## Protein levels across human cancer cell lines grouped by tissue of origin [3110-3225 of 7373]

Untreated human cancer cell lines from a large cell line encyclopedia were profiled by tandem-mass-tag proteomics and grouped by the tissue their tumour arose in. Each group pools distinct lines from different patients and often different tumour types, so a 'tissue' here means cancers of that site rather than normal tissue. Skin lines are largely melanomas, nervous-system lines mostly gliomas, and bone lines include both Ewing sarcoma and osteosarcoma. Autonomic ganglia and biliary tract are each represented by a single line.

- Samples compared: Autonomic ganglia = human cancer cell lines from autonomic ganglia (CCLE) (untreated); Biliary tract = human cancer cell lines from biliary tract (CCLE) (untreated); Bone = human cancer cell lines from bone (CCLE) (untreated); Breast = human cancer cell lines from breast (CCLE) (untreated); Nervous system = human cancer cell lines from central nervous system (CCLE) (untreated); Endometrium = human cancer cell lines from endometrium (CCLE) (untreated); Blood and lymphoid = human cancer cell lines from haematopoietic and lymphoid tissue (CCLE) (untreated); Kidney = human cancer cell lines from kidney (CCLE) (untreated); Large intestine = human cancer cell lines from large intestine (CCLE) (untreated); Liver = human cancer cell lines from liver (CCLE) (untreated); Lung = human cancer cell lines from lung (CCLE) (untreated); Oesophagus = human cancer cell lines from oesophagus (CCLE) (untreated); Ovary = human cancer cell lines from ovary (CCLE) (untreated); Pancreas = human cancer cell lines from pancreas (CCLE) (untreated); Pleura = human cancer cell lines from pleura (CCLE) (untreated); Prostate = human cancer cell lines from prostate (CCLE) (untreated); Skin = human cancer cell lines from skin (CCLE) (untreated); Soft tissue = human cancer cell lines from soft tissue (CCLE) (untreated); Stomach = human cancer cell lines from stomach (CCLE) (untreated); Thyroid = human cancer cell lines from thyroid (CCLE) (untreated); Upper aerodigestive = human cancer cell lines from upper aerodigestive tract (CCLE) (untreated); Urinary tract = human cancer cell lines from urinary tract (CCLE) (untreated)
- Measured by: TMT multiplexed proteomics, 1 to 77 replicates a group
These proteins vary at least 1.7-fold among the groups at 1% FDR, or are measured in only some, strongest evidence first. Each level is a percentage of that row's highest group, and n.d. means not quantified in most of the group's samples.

symbol,name,Autonomic ganglia,Biliary tract,Bone,Breast,Nervous system,Endometrium,Blood and lymphoid,Kidney,Large intestine,Liver,Lung,Oesophagus,Ovary,Pancreas,Pleura,Prostate,Skin,Soft tissue,Stomach,Thyroid,Upper aerodigestive,Urinary tract
ZNF740,Zinc finger protein 740,63,33,90,59,42,64,100,58,76,83,69,68,64,67,33,62,53,59,80,48,97,75
CD99L2,CD99 antigen-like protein 2,30,70,42,30,100,33,32,61,27,42,56,37,41,35,52,37,44,61,26,49,27,39
NEDD4,E3 ubiquitin-protein ligase NEDD4,59,33,36,43,60,33,31,61,43,42,42,36,30,44,67,23,43,38,38,100,38,63
ANKRD13A,Ankyrin repeat domain-containing protein 13A,20,34,24,33,40,22,46,55,25,28,27,35,22,25,100,56,31,34,23,32,36,39
GRHL1,Grainyhead-like protein 1 homolog,n.d.,n.d.,11,58,n.d.,47,13,21,25,n.d.,33,n.d.,22,30,n.d.,20,n.d.,13,31,n.d.,65,100
MMGT1,ER membrane protein complex subunit 5,75,100,69,74,95,93,43,66,69,74,76,83,80,79,67,79,72,66,77,90,97,77
GOLIM4,Golgi integral membrane protein 4,62,82,51,40,100,85,35,57,60,62,56,49,52,56,71,86,55,60,50,95,60,68
ZNF428,Zinc finger protein 428,48,34,100,39,43,59,47,37,31,36,45,24,39,32,29,75,44,41,33,19,25,41
KIF2C,Kinesin-like protein KIF2C,60,54,89,67,54,66,100,49,54,57,65,77,60,58,32,40,56,57,48,46,57,60
PTPRM,Receptor-type tyrosine-protein phosphatase mu,39,74,48,20,28,28,23,51,18,52,37,28,66,33,39,100,52,45,17,33,30,67
TAF15,TATA-binding protein-associated factor 2N,65,51,69,52,44,65,95,43,62,58,67,67,58,65,35,100,50,56,51,39,60,68
VGLL4,Transcription cofactor vestigial-like protein 4,22,45,43,50,33,43,100,34,57,38,34,50,53,48,31,66,40,46,66,31,41,55
PIK3CD,"Phosphatidylinositol 4,5-bisphosphate 3-kinase catalytic subunit delta isoform",n.d.,n.d.,28,35,38,27,87,41,n.d.,n.d.,n.d.,n.d.,40,24,79,32,100,25,n.d.,41,37,n.d.
ZC3H12D,Probable ribonuclease ZC3H12D,11,19,18,n.d.,15,11,100,n.d.,n.d.,16,n.d.,n.d.,n.d.,n.d.,16,n.d.,n.d.,12,n.d.,16,n.d.,n.d.
EXD2,Exonuclease 3'-5' domain-containing protein 2,58,63,41,45,60,51,25,34,38,38,47,45,53,51,44,100,40,41,47,55,49,44
RAB1C,Putative Ras-related protein Rab-1C,35,43,40,62,63,44,33,47,38,43,42,48,47,56,55,63,39,42,50,72,100,56
DUS1L,tRNA-dihydrouridine(16/17) synthase [NAD(P)(+)]-like,82,50,55,52,43,58,90,51,83,62,62,55,61,64,79,100,54,49,54,51,47,45
FBXO2,F-box only protein 2,23,23,18,49,18,43,15,21,21,20,32,28,61,36,100,41,22,85,19,16,50,26
TMEM131,Transmembrane protein 131,57,82,57,67,83,77,45,75,55,69,72,70,75,81,100,87,74,95,63,65,72,78
CDA,Cytidine deaminase,11,12,14,18,8,11,11,17,33,16,21,25,14,83,100,11,11,14,15,17,39,22
ACADS,"Short-chain specific acyl-CoA dehydrogenase, mitochondrial",15,100,16,18,20,31,18,37,37,27,19,21,16,38,17,31,25,16,37,16,29,20
MAPRE2,Microtubule-associated protein RP/EB family member 2,54,44,45,40,57,46,100,65,57,61,51,44,35,39,49,46,70,55,58,40,36,51
TRAPPC2L,Trafficking protein particle complex subunit 2-like protein,54,39,68,74,62,63,100,67,65,58,67,64,62,69,53,72,69,57,63,63,62,68
SLC25A3,Solute carrier family 25 member 3,33,100,58,56,69,57,38,61,60,66,64,54,86,70,89,65,63,70,59,70,71,62
CAD,Multifunctional protein CAD,39,56,73,53,50,50,100,81,73,57,73,62,54,52,100,46,62,73,52,80,44,41
MLIP,Muscular LMNA-interacting protein,14,n.d.,13,n.d.,n.d.,n.d.,n.d.,11,n.d.,n.d.,n.d.,n.d.,n.d.,n.d.,n.d.,n.d.,100,44,n.d.,n.d.,n.d.,n.d.
FNBP4,Formin-binding protein 4,47,35,100,51,43,75,76,37,56,52,52,63,53,53,38,68,50,50,58,32,62,54
PLCB1,"1-phosphatidylinositol 4,5-bisphosphate phosphodiesterase beta-1",16,n.d.,12,13,34,11,14,13,10,21,12,10,12,10,9,15,13,9,8,100,6,12
SKIC3,Superkiller complex protein 3,39,58,42,46,55,24,51,63,46,47,49,34,44,44,80,48,59,60,46,100,41,30
LDHA,L-lactate dehydrogenase A chain,46,26,36,40,50,36,58,100,43,40,44,31,38,42,59,46,66,52,43,85,41,35
CYB5R3,NADH-cytochrome b5 reductase 3,52,78,80,62,100,54,47,96,51,82,62,56,71,64,99,58,84,81,55,82,83,60
BRD4,Bromodomain-containing protein 4,69,60,60,62,49,63,100,40,53,56,62,76,62,60,39,64,53,52,56,41,68,82
THEM6,Protein THEM6,100,75,53,75,54,58,40,55,64,73,63,68,66,65,78,86,58,28,95,54,64,54
GBP4,Guanylate-binding protein 4,34,19,39,31,37,23,39,32,22,n.d.,23,100,33,52,38,27,38,30,38,25,73,32
CRYZL1,Quinone oxidoreductase-like protein 1,68,52,77,72,66,59,100,87,59,59,66,52,56,61,92,86,68,86,59,96,41,67
DCP1B,mRNA-decapping enzyme 1B,81,30,74,66,46,74,100,81,73,58,53,30,62,54,53,71,62,69,68,40,37,73
JADE2,E3 ubiquitin-protein ligase Jade-2,48,32,33,37,45,44,40,37,44,35,43,100,44,60,36,26,41,24,33,30,74,53
MGAT5,"Alpha-1,6-mannosylglycoprotein 6-beta-N-acetylglucosaminyltransferase A",59,97,32,42,56,52,38,48,100,43,51,41,60,54,53,79,65,52,63,49,52,48
COPA,Coatomer subunit alpha,28,51,30,60,60,36,48,82,59,58,50,43,60,51,74,49,58,62,57,100,39,44
GNPDA1,Glucosamine-6-phosphate deaminase 1,40,59,28,41,42,34,37,65,59,43,44,33,43,46,100,29,59,56,42,81,27,54
POLE3,DNA polymerase epsilon subunit 3,84,42,91,66,52,67,100,50,67,52,76,95,56,64,67,71,58,56,55,41,57,64
GDI2,Rab GDP dissociation inhibitor beta,56,65,46,80,44,48,100,77,60,52,55,43,60,54,58,36,57,56,75,87,34,54
RPS27A,Ubiquitin-ribosomal protein eS31 fusion protein,84,51,68,73,68,63,100,65,77,64,71,73,70,70,64,92,70,65,73,59,79,73
CST6,Cystatin-M,n.d.,5,5,n.d.,5,5,5,n.d.,n.d.,6,5,21,6,100,6,n.d.,n.d.,6,3,7,22,11
POLD2,DNA polymerase delta subunit 2,57,83,71,58,51,52,100,53,52,50,62,75,68,58,44,63,56,56,61,51,51,62
MZT1,Mitotic-spindle organizing protein 1,n.d.,n.d.,92,51,47,53,100,50,69,56,n.d.,62,52,61,46,67,65,35,55,33,47,52
EIF1AX,"Eukaryotic translation initiation factor 1A, X-chromosomal",52,33,49,58,48,58,100,55,77,55,64,50,53,59,59,65,61,59,69,54,36,50
YARS2,"Tyrosine--tRNA ligase, mitochondrial",54,99,47,53,46,64,39,57,62,67,62,62,78,82,100,44,43,53,62,58,69,54
PAPSS1,Bifunctional 3'-phosphoadenosine 5'-phosphosulfate synthase 1,100,35,59,53,33,54,70,45,52,35,42,30,46,45,48,56,48,57,48,44,29,39
LRRC15,Leucine-rich repeat-containing protein 15,9,3,n.d.,n.d.,89,n.d.,n.d.,n.d.,n.d.,n.d.,n.d.,n.d.,n.d.,n.d.,14,7,n.d.,10,n.d.,100,n.d.,n.d.
CCDC85C,Coiled-coil domain-containing protein 85C,39,71,100,61,37,68,49,30,54,54,47,65,74,41,42,89,34,43,63,49,68,41
GPX3,Glutathione peroxidase 3,n.d.,24,47,32,30,35,100,24,44,n.d.,31,27,n.d.,20,16,21,24,n.d.,26,56,n.d.,n.d.
PALM2AKAP2,PALM2-AKAP2 fusion protein,39,28,35,23,42,17,34,37,14,28,27,22,24,25,68,27,26,15,15,100,17,35
ZFAND6,AN1-type zinc finger protein 6,79,38,40,49,52,44,100,55,51,53,52,48,50,49,48,79,65,50,43,39,38,53
PGM3,Phosphoacetylglucosamine mutase,38,27,32,42,46,40,25,72,41,45,39,29,35,33,47,47,42,56,44,100,24,32
CENPF,Centromere protein F,62,44,100,47,36,76,39,28,32,43,43,63,41,42,19,37,38,35,28,23,34,52
NDUFS4,"NADH dehydrogenase [ubiquinone] iron-sulfur protein 4, mitochondrial",100,54,62,49,35,45,89,38,57,43,48,59,50,51,55,67,57,41,59,27,64,45
NSUN2,RNA cytosine C(5)-methyltransferase NSUN2,68,69,48,54,36,57,77,49,60,56,71,58,49,57,100,59,51,54,59,35,56,66
MOCOS,Molybdenum cofactor sulfurase,9,n.d.,13,14,9,11,8,27,20,13,16,14,15,15,53,16,19,8,17,100,19,17
KALRN,Kalirin,17,n.d.,n.d.,n.d.,n.d.,n.d.,n.d.,n.d.,70,26,n.d.,n.d.,n.d.,31,22,n.d.,n.d.,n.d.,100,51,27,26
PLEKHB2,Pleckstrin homology domain-containing family B member 2,73,n.d.,35,38,63,51,27,50,49,36,37,27,37,100,79,53,69,29,47,26,63,41
TNS1,Tensin 1,n.d.,n.d.,98,22,27,39,20,76,17,24,18,28,46,14,100,19,21,46,18,80,19,20
PLAUR,Urokinase plasminogen activator surface receptor,40,20,26,23,58,20,16,25,24,13,33,24,24,46,100,11,34,13,31,92,20,42
ABCD1,ATP-binding cassette sub-family D member 1,38,100,27,47,57,27,29,40,35,40,40,33,43,51,31,30,71,33,50,33,64,38
AVL9,Late secretory pathway protein AVL9 homolog,77,100,55,62,76,45,68,74,93,51,65,41,42,58,58,41,65,55,58,39,36,46
RNF220,E3 ubiquitin-protein ligase RNF220,47,37,58,59,51,54,100,51,67,60,53,55,51,49,41,80,55,48,62,45,52,62
PHACTR4,Phosphatase and actin regulator 4,50,50,77,66,58,43,100,77,55,80,62,57,63,54,34,61,50,49,49,35,43,62
SEC61B,Protein transport protein Sec61 subunit beta,78,80,49,51,73,54,41,61,48,64,51,48,67,54,60,53,63,73,53,100,84,60
SPECC1L,Cytospin-A,68,86,100,69,87,80,41,80,49,88,64,74,81,60,73,66,78,71,49,90,68,98
CFAP97,Cilia- and flagella-associated protein 97,n.d.,n.d.,51,51,57,49,100,98,77,n.d.,63,48,62,64,60,64,n.d.,89,68,18,58,63
HDAC2,,67,65,100,62,52,75,47,37,42,59,58,68,54,50,48,49,52,66,44,51,52,73
ERAL1,"GTPase Era, mitochondrial",45,100,54,40,49,82,31,44,47,62,52,77,45,54,45,74,45,55,35,54,60,46
MAN1A2,"Mannosyl-oligosaccharide 1,2-alpha-mannosidase IB",47,100,45,58,85,53,35,45,54,51,58,56,67,63,61,46,53,64,56,64,69,53
ADGRF1,Adhesion G-protein coupled receptor F1,n.d.,13,n.d.,n.d.,8,8,10,n.d.,n.d.,n.d.,10,16,26,100,7,n.d.,n.d.,n.d.,11,14,41,19
ACBD4,Acyl-CoA-binding domain-containing protein 4,n.d.,100,13,n.d.,n.d.,n.d.,n.d.,29,n.d.,41,45,n.d.,n.d.,n.d.,21,52,31,n.d.,n.d.,20,n.d.,n.d.
SYT1,Synaptotagmin-1,54,7,100,11,31,12,9,12,11,17,24,21,14,11,15,25,12,16,11,13,16,15
PABIR2,PABIR family member 2,29,48,47,57,37,45,100,48,88,46,51,43,49,62,34,59,39,58,63,29,38,62
LEO1,RNA polymerase-associated protein LEO1,71,39,95,60,47,100,58,41,59,64,63,86,62,55,37,72,56,59,57,26,71,66
PIK3C2A,Phosphatidylinositol 4-phosphate 3-kinase C2 domain-containing subunit alpha,61,70,52,61,66,70,43,79,72,83,61,67,74,72,100,69,61,60,69,83,71,82
PIP4P2,"Type 2 phosphatidylinositol 4,5-bisphosphate 4-phosphatase",51,23,29,30,59,30,27,42,21,25,34,21,36,37,100,33,65,40,24,73,33,33
PTPN12,Tyrosine-protein phosphatase non-receptor type 12,49,41,24,48,66,34,39,92,51,42,51,36,40,49,63,38,61,60,69,100,40,41
FXR2,RNA-binding protein FXR2,58,99,85,64,93,76,56,67,50,65,81,73,72,56,69,100,79,76,62,84,71,80
HLTF,Helicase-like transcription factor,21,100,34,35,33,40,30,30,18,31,33,24,36,32,19,35,34,36,25,32,28,34
GPR180,Integral membrane protein GPR180,25,46,31,33,32,39,25,53,33,19,33,34,37,36,100,28,57,45,37,51,46,37
ZNF207,BUB3-interacting and GLEBS motif-containing protein ZNF207,68,51,75,63,53,70,100,53,75,59,74,76,70,69,49,87,60,54,66,47,60,71
CYP1B1,Cytochrome P450 1B1,n.d.,51,32,100,61,27,32,65,22,39,54,57,45,33,60,37,30,29,34,24,43,36
HAAO,"3-hydroxyanthranilate 3,4-dioxygenase",9,n.d.,n.d.,n.d.,n.d.,n.d.,n.d.,n.d.,48,100,n.d.,n.d.,n.d.,n.d.,51,n.d.,n.d.,n.d.,n.d.,25,n.d.,n.d.
GFRA1,GDNF family receptor alpha-1,n.d.,17,13,16,31,11,13,100,n.d.,51,13,n.d.,18,12,41,n.d.,n.d.,93,11,11,n.d.,n.d.
GTF2IRD1,General transcription factor II-I repeat domain-containing protein 1,68,58,87,64,73,99,37,80,76,50,52,78,69,91,40,65,47,100,48,48,73,68
ZNF503,Zinc finger protein 503,33,17,19,20,28,33,14,19,42,22,26,19,41,31,24,100,31,26,35,17,19,28
VSIG10,V-set and immunoglobulin domain-containing protein 10,56,n.d.,44,55,78,70,33,n.d.,92,59,75,84,56,93,92,81,41,60,70,52,56,100
GDAP2,Ganglioside-induced differentiation-associated protein 2,77,100,25,45,62,35,34,47,42,35,42,38,39,39,50,44,58,39,46,42,45,42
AK2,"Adenylate kinase 2, mitochondrial",47,57,62,59,40,45,100,37,67,43,53,48,50,57,40,69,58,45,46,37,53,46
ZCCHC17,Zinc finger CCHC domain-containing protein 17,88,28,92,69,80,78,93,53,63,73,75,77,60,61,52,80,100,68,57,55,91,70
KIF22,Kinesin-like protein KIF22,63,38,100,54,39,57,65,29,54,54,50,66,51,58,27,39,37,51,41,31,55,51
DNAH9,Dynein axonemal heavy chain 9,40,36,36,37,43,38,100,50,43,38,41,36,43,39,38,39,44,37,44,35,34,39
FAM110A,Protein FAM110A,43,20,34,n.d.,22,24,47,n.d.,40,27,26,67,n.d.,37,24,51,n.d.,22,38,32,100,n.d.
AP3M2,AP-3 complex subunit mu-2,n.d.,40,22,35,43,30,34,39,35,32,32,26,25,31,53,32,45,38,37,100,28,32
WTAP,Pre-mRNA-splicing regulator WTAP,75,55,100,54,53,74,79,41,57,61,62,74,63,61,38,62,50,58,53,40,72,66
SRRT,Serrate RNA effector molecule homolog,82,53,100,63,56,97,86,53,68,70,70,77,71,70,59,77,65,75,66,39,67,74
VGLL1,Transcription cofactor vestigial-like protein 1,n.d.,n.d.,n.d.,51,n.d.,n.d.,n.d.,13,17,n.d.,12,21,n.d.,33,n.d.,n.d.,n.d.,13,10,n.d.,35,100
ZNF581,Zinc finger protein 581,83,40,100,50,30,63,94,42,48,59,53,57,52,54,45,93,52,63,48,40,58,51
CTSV,Cathepsin L2,100,53,34,28,57,33,16,30,23,45,36,77,40,40,64,22,46,33,27,75,47,36
MIA2,Melanoma inhibitory activity protein 2,35,100,65,73,50,68,58,52,63,77,68,81,55,69,40,86,46,45,63,58,66,67
POLR2L,"DNA-directed RNA polymerases I, II, and III subunit RPABC5",n.d.,96,100,58,59,86,42,50,59,75,70,83,71,64,65,84,69,82,62,59,69,63
P4HA1,Prolyl 4-hydroxylase subunit alpha-1,57,42,55,50,81,86,33,72,35,48,46,46,50,38,35,68,61,100,50,39,87,77
PDE8A,"High affinity cAMP-specific and IBMX-insensitive 3',5'-cyclic phosphodiesterase 8A",60,n.d.,58,30,38,37,22,34,34,40,33,33,30,33,30,26,36,24,35,100,51,24
BRI3,Membrane protein BRI3,46,54,35,52,100,42,32,76,56,47,55,41,63,89,74,56,84,49,58,37,62,48
DPP9,Dipeptidyl peptidase 9,25,55,19,37,40,24,39,67,37,38,39,28,27,38,100,23,44,40,41,85,30,37
MCRIP1,"HCG1818442, isoform CRA_a",69,26,97,59,64,50,100,50,46,58,57,43,54,49,69,58,73,57,54,63,50,65
TMEM102,Transmembrane protein 102,44,68,33,60,33,62,86,100,97,58,59,92,63,63,44,64,39,17,74,39,63,69
MRPS35,Small ribosomal subunit protein mS35,64,100,56,48,39,52,36,41,52,55,54,55,50,57,57,56,50,52,47,56,62,47
PRPS1,Ribose-phosphate pyrophosphokinase 1,57,90,55,51,48,52,96,100,56,59,68,48,53,39,78,70,55,70,54,69,32,55
B4GALNT1,"Beta-1,4 N-acetylgalactosaminyltransferase 1",85,47,100,47,n.d.,60,n.d.,41,20,n.d.,74,43,24,n.d.,23,n.d.,n.d.,42,16,n.d.,40,n.d.
CD47,Leukocyte surface antigen CD47,41,24,21,46,52,28,35,35,38,24,34,31,64,48,50,36,32,30,52,41,100,30
SNRNP40,U5 small nuclear ribonucleoprotein 40 kDa protein,60,43,100,48,48,73,62,42,51,55,58,68,57,57,35,66,45,51,48,34,67,58